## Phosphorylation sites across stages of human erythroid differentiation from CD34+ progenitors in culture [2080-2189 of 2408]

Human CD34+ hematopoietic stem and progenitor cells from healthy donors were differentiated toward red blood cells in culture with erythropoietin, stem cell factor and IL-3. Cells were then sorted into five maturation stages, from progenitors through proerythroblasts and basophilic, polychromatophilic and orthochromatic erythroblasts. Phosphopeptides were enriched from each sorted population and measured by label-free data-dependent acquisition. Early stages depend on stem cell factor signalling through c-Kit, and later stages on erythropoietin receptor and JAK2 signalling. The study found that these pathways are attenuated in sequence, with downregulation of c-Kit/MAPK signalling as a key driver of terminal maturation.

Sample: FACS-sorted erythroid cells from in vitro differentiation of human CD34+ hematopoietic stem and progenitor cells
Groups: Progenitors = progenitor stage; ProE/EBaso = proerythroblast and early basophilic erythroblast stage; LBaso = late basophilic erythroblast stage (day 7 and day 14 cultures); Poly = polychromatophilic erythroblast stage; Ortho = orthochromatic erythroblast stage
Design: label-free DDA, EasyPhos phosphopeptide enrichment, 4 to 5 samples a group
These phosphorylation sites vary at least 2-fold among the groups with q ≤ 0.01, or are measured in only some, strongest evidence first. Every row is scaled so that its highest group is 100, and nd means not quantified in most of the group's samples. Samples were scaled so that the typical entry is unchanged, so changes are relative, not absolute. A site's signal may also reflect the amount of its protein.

NCL T121 [P19338]: Progenitors = 46, ProE/EBaso = 70, LBaso = 81, Poly = 100, Ortho = nd; KIF2A S140 [O00139]: Progenitors = 100, ProE/EBaso = 81, LBaso = 65, Poly = 42, Ortho = nd; INTS13 S623 [Q9NVM9]: Progenitors = 41, ProE/EBaso = 48, LBaso = 55, Poly = 74, Ortho = 100; NBN S397 [O60934]: Progenitors = 47, ProE/EBaso = 45, LBaso = 42, Poly = 40, Ortho = 100; APOL2 S250 [Q9BQE5]: Progenitors = 37, ProE/EBaso = 92, LBaso = 100, Poly = 98, Ortho = nd; ILKAP S13 [Q9H0C8]: Progenitors = 43, ProE/EBaso = 44, LBaso = 51, Poly = 66, Ortho = 100; TMEM201 S454 [Q5SNT2]: Progenitors = 100, ProE/EBaso = 39, LBaso = nd, Poly = nd, Ortho = nd; CHAMP1 S459 [Q96JM3]: Progenitors = 100, ProE/EBaso = 82, LBaso = 77, Poly = 62, Ortho = 41; SRA1 S48 [Q9HD15]: Progenitors = 39, ProE/EBaso = 56, LBaso = 100, Poly = 62, Ortho = nd; WAC T457 [Q9BTA9]: Progenitors = nd, ProE/EBaso = nd, LBaso = nd, Poly = 45, Ortho = 100; RPUSD2 S68 [Q8IZ73]: Progenitors = 93, ProE/EBaso = 96, LBaso = 100, Poly = 71, Ortho = 49; MCM4 S131 [P33991]: Progenitors = 51, ProE/EBaso = 73, LBaso = 83, Poly = 100, Ortho = 40; PPIP5K1 S964 [Q6PFW1]: Progenitors = 40, ProE/EBaso = 55, LBaso = 47, Poly = 57, Ortho = 100; CLASP2 S327 [O75122]: Progenitors = 100, ProE/EBaso = 84, LBaso = 90, Poly = 52, Ortho = 47; RFX7 S1329 [Q2KHR2]: Progenitors = 69, ProE/EBaso = 100, LBaso = 72, Poly = 27, Ortho = nd; BCORL1 S1033 [Q5H9F3]: Progenitors = 100, ProE/EBaso = 50, LBaso = 38, Poly = nd, Ortho = nd; C17orf75 S18 [Q9HAS0]: Progenitors = 100, ProE/EBaso = 60, LBaso = 53, Poly = 47, Ortho = 40; RASAL3 S224 [Q86YV0]: Progenitors = 100, ProE/EBaso = 25, LBaso = nd, Poly = nd, Ortho = nd; RIPOR1 T728 [Q6ZS17]: Progenitors = nd, ProE/EBaso = 83, LBaso = 100, Poly = 98, Ortho = 44; NEDD4L S449 [Q96PU5]: Progenitors = 100, ProE/EBaso = 69, LBaso = 40, Poly = 42, Ortho = 90; CHD8 S549 [Q9HCK8]: Progenitors = 83, ProE/EBaso = 100, LBaso = 65, Poly = 47, Ortho = nd; NKTR S1146 [P30414]: Progenitors = 100, ProE/EBaso = 91, LBaso = 75, Poly = 55, Ortho = 48; FAM76B T215 [Q5HYJ3]: Progenitors = 49, ProE/EBaso = 58, LBaso = 85, Poly = 100, Ortho = nd; MED26 S373 [O95402]: Progenitors = 100, ProE/EBaso = 69, LBaso = 60, Poly = 50, Ortho = 48; ARHGAP11A S285 [Q6P4F7]: Progenitors = 78, ProE/EBaso = 74, LBaso = 82, Poly = 100, Ortho = 42.
SEC31A S532 [O94979]: Progenitors = 55, ProE/EBaso = 41, LBaso = 44, Poly = 55, Ortho = 100; RBM25 S683 [P49756]: Progenitors = 60, ProE/EBaso = 85, LBaso = 92, Poly = 100, Ortho = 43; OSBPL1A S499 [Q9BXW6]: Progenitors = 100, ProE/EBaso = 62, LBaso = 45, Poly = 44, Ortho = nd; USP4 S675 [Q13107]: Progenitors = 41, ProE/EBaso = 40, LBaso = 58, Poly = 74, Ortho = 100; DEAF1 T171 [O75398]: Progenitors = 50, ProE/EBaso = 40, LBaso = 42, Poly = 82, Ortho = 100; ACLY S481 [P53396]: Progenitors = 100, ProE/EBaso = 71, LBaso = 61, Poly = 54, Ortho = 48; CCNE2 S21 [O96020]: Progenitors = 41, ProE/EBaso = 52, LBaso = 100, Poly = 86, Ortho = nd; ZFPM1 S272 [Q8IX07]: Progenitors = 43, ProE/EBaso = 64, LBaso = 80, Poly = 100, Ortho = 88; SIRT1 S14 [Q96EB6]: Progenitors = 50, ProE/EBaso = 49, LBaso = 62, Poly = 89, Ortho = 100; PRR12 S917 [Q9ULL5]: Progenitors = 100, ProE/EBaso = 58, LBaso = 49, Poly = 38, Ortho = nd; RBM7 S136 [Q9Y580]: Progenitors = 100, ProE/EBaso = 66, LBaso = 59, Poly = 46, Ortho = 49; MAP9 S79 [Q49MG5]: Progenitors = 57, ProE/EBaso = 89, LBaso = 100, Poly = 81, Ortho = 40; DSN1 S331 [Q9H410]: Progenitors = 40, ProE/EBaso = 47, LBaso = 85, Poly = 100, Ortho = 40; RBL1 S1037 [P28749]: Progenitors = 51, ProE/EBaso = 79, LBaso = 74, Poly = 100, Ortho = 43; TMCC1 S382 [O94876]: Progenitors = 100, ProE/EBaso = 68, LBaso = 47, Poly = 44, Ortho = 45; SAMD1 S161 [Q6SPF0]: Progenitors = 52, ProE/EBaso = 46, LBaso = 76, Poly = 100, Ortho = 81; ZBTB21 S714 [Q9ULJ3]: Progenitors = 100, ProE/EBaso = 70, LBaso = 80, Poly = 64, Ortho = 40; MIB2 S251 [Q96AX9]: Progenitors = 100, ProE/EBaso = 75, LBaso = 58, Poly = nd, Ortho = 39; KMT2A S2201 [Q03164]: Progenitors = 91, ProE/EBaso = 94, LBaso = 100, Poly = 84, Ortho = 42; TRIM24 S811 [O15164]: Progenitors = 100, ProE/EBaso = 91, LBaso = 73, Poly = 57, Ortho = 39; CTNND1 S349 [O60716]: Progenitors = 47, ProE/EBaso = 76, LBaso = 69, Poly = 100, Ortho = 74; TCOF1 S1376 [Q13428]: Progenitors = 100, ProE/EBaso = 82, LBaso = 60, Poly = 47, Ortho = 56; PBRM1 S1453 [Q86U86]: Progenitors = 46, ProE/EBaso = 42, LBaso = 54, Poly = 77, Ortho = 100; PTPN7 S143 [P35236]: Progenitors = 100, ProE/EBaso = 63, LBaso = 39, Poly = nd, Ortho = nd; CHMP2B S199 [Q9UQN3]: Progenitors = 47, ProE/EBaso = 47, LBaso = 51, Poly = 52, Ortho = 100.
CTNND1 S352 [O60716]: Progenitors = 47, ProE/EBaso = 76, LBaso = 70, Poly = 100, Ortho = 75; NASP S726 [P49321]: Progenitors = 73, ProE/EBaso = 100, LBaso = 88, Poly = 80, Ortho = 39; DSN1 S81 [Q9H410]: Progenitors = 70, ProE/EBaso = 86, LBaso = 100, Poly = 97, Ortho = 43; SYNRG S935 [Q9UMZ2]: Progenitors = 52, ProE/EBaso = 43, LBaso = 42, Poly = 53, Ortho = 100; RBM5 S621 [P52756]: Progenitors = 100, ProE/EBaso = 83, LBaso = 44, Poly = 59, Ortho = 39; CDK12 S274 and/or S276 [Q9NYV4]: Progenitors = 93, ProE/EBaso = 100, LBaso = 87, Poly = 57, Ortho = 48; PABPC4/PABPC1 S608 [Q13310]: Progenitors = nd, ProE/EBaso = 39, LBaso = 39, Poly = 42, Ortho = 100; SPECC1 S810 [Q5M775]: Progenitors = 44, ProE/EBaso = 82, LBaso = 100, Poly = 93, Ortho = 95; CCNL1 S355 [Q9UK58]: Progenitors = 42, ProE/EBaso = 51, LBaso = 50, Poly = 63, Ortho = 100; LRRFIP1 S714 [Q32MZ4]: Progenitors = 100, ProE/EBaso = 95, LBaso = 83, Poly = 55, Ortho = 43; RIF1 T409 [Q5UIP0]: Progenitors = 48, ProE/EBaso = 71, LBaso = 100, Poly = 52, Ortho = nd; MACIR S167 [Q96GV9]: Progenitors = 39, ProE/EBaso = 46, LBaso = 62, Poly = 100, Ortho = nd; STRIP1 S335 [Q5VSL9]: Progenitors = 81, ProE/EBaso = 52, LBaso = 46, Poly = 58, Ortho = 100; TOP2B T1292 [Q02880]: Progenitors = 100, ProE/EBaso = 49, LBaso = 40, Poly = 54, Ortho = nd; STAT1 S727 [P42224]: Progenitors = 77, ProE/EBaso = 57, LBaso = 42, Poly = 54, Ortho = 100; ZEB2 S1122 [O60315]: Progenitors = 97, ProE/EBaso = 100, LBaso = 66, Poly = 38, Ortho = nd; THRAP3 S682 [Q9Y2W1]: Progenitors = 61, ProE/EBaso = 47, LBaso = 51, Poly = 62, Ortho = 100; NOLC1 S397 [Q14978]: Progenitors = 44, ProE/EBaso = 65, LBaso = 100, Poly = 56, Ortho = nd; ZRSR2 S349 [Q15696]: Progenitors = 100, ProE/EBaso = 81, LBaso = 73, Poly = 49, Ortho = 51; ARFGEF2 S240 [Q9Y6D5]: Progenitors = 40, ProE/EBaso = 54, LBaso = 70, Poly = 100, Ortho = 78; JUN/JUND S73 [P05412]: Progenitors = 99, ProE/EBaso = 47, LBaso = 49, Poly = 63, Ortho = 100; PHACTR4 S118 [Q8IZ21]: Progenitors = 100, ProE/EBaso = 69, LBaso = 60, Poly = 55, Ortho = 45; STK3 S316 [Q13188]: Progenitors = 100, ProE/EBaso = 96, LBaso = 82, Poly = 62, Ortho = 46; PPP4R3A S777 [Q6IN85]: Progenitors = 100, ProE/EBaso = 91, LBaso = 84, Poly = 85, Ortho = 43; MATR3 S79 [P43243]: Progenitors = 100, ProE/EBaso = 40, LBaso = nd, Poly = 50, Ortho = 70.
SLX4 S1044 [Q8IY92]: Progenitors = 50, ProE/EBaso = 41, LBaso = 44, Poly = 100, Ortho = 88; YBX1 S209 [P67809]: Progenitors = 100, ProE/EBaso = 71, LBaso = 43, Poly = 43, Ortho = 52; NRBF2 S113 [Q96F24]: Progenitors = 100, ProE/EBaso = 96, LBaso = 90, Poly = 55, Ortho = 41; KDM3B S798 [Q7LBC6]: Progenitors = 100, ProE/EBaso = 80, LBaso = 79, Poly = 79, Ortho = 41; PFDN4 S125 [Q9NQP4]: Progenitors = 41, ProE/EBaso = 45, LBaso = 53, Poly = 82, Ortho = 100; NCOA7 S89 [Q8NI08]: Progenitors = 96, ProE/EBaso = 53, LBaso = 42, Poly = 46, Ortho = 100; RMDN3 S46 [Q96TC7]: Progenitors = 44, ProE/EBaso = 68, LBaso = 74, Poly = 65, Ortho = 100; TEX2 S798 [Q8IWB9]: Progenitors = 93, ProE/EBaso = 99, LBaso = 92, Poly = 100, Ortho = 42; SGPP1 S112 [Q9BX95]: Progenitors = 95, ProE/EBaso = 100, LBaso = 86, Poly = 55, Ortho = 49; PKN2 S306 [Q16513]: Progenitors = nd, ProE/EBaso = nd, LBaso = 49, Poly = 100, Ortho = 93; USP47 S933 [Q96K76]: Progenitors = 61, ProE/EBaso = 48, LBaso = 48, Poly = 50, Ortho = 100; FAM91A1 S355 [Q658Y4]: Progenitors = 100, ProE/EBaso = nd, LBaso = 38, Poly = nd, Ortho = nd; TMPO T208 [P42167]: Progenitors = 70, ProE/EBaso = 43, LBaso = 40, Poly = 49, Ortho = 100; CCDC61 T285 [Q9Y6R9]: Progenitors = 91, ProE/EBaso = 100, LBaso = 98, Poly = 58, Ortho = 42; ZEB1 S679 [P37275]: Progenitors = 73, ProE/EBaso = 100, LBaso = 94, Poly = 80, Ortho = 41; SLC22A7 T534 and/or S535 [Q9Y694]: Progenitors = 100, ProE/EBaso = 47, LBaso = 52, Poly = 42, Ortho = nd; CAP1 S34 [Q01518]: Progenitors = 100, ProE/EBaso = 57, LBaso = 53, Poly = 44, Ortho = nd; FOXK2 S392 [Q01167]: Progenitors = 100, ProE/EBaso = 59, LBaso = nd, Poly = 24, Ortho = nd; NHERF1 S302 [O14745]: Progenitors = 100, ProE/EBaso = 67, LBaso = 58, Poly = 44, Ortho = 41; FAM53C S232 [Q9NYF3]: Progenitors = 60, ProE/EBaso = 71, LBaso = 49, Poly = 45, Ortho = 100; EIF4EBP1 T37 and/or T46 [Q13541]: Progenitors = 100, ProE/EBaso = 69, LBaso = 44, Poly = 55, Ortho = 87; SRRM2 S2100 [Q9UQ35]: Progenitors = 85, ProE/EBaso = 100, LBaso = 91, Poly = 68, Ortho = 49; SEH1L S260 [Q96EE3]: Progenitors = 41, ProE/EBaso = 51, LBaso = 77, Poly = 82, Ortho = 100; SMG1 T3573 [Q96Q15]: Progenitors = 56, ProE/EBaso = 49, LBaso = 48, Poly = 73, Ortho = 100; CAST S577 [P20810]: Progenitors = 46, ProE/EBaso = 85, LBaso = 100, Poly = 77, Ortho = 52.
ATAD5 S86 [Q96QE3]: Progenitors = 45, ProE/EBaso = 74, LBaso = 100, Poly = 92, Ortho = nd; CDK12 S291 [Q9NYV4]: Progenitors = 100, ProE/EBaso = 90, LBaso = 76, Poly = 56, Ortho = 49; KTN1 S1313 [Q86UP2]: Progenitors = 49, ProE/EBaso = 52, LBaso = 51, Poly = 55, Ortho = 100; BAG3 S289 [O95817]: Progenitors = 50, ProE/EBaso = 100, LBaso = 85, Poly = 73, Ortho = 99; HCFC1 S666 [P51610]: Progenitors = 51, ProE/EBaso = 45, LBaso = 52, Poly = 62, Ortho = 100; SSBP3 T360 [Q9BWW4]: Progenitors = 43, ProE/EBaso = 58, LBaso = 81, Poly = 100, Ortho = 95; STK38 S264 [Q15208]: Progenitors = 47, ProE/EBaso = 45, LBaso = 40, Poly = 62, Ortho = 100; DTL T196 [Q9NZJ0]: Progenitors = 41, ProE/EBaso = nd, LBaso = 100, Poly = nd, Ortho = nd; RFX7 S521 [Q2KHR2]: Progenitors = 95, ProE/EBaso = 100, LBaso = 88, Poly = 42, Ortho = nd; USP15 S242 [Q9Y4E8]: Progenitors = 62, ProE/EBaso = 90, LBaso = 100, Poly = 79, Ortho = 47.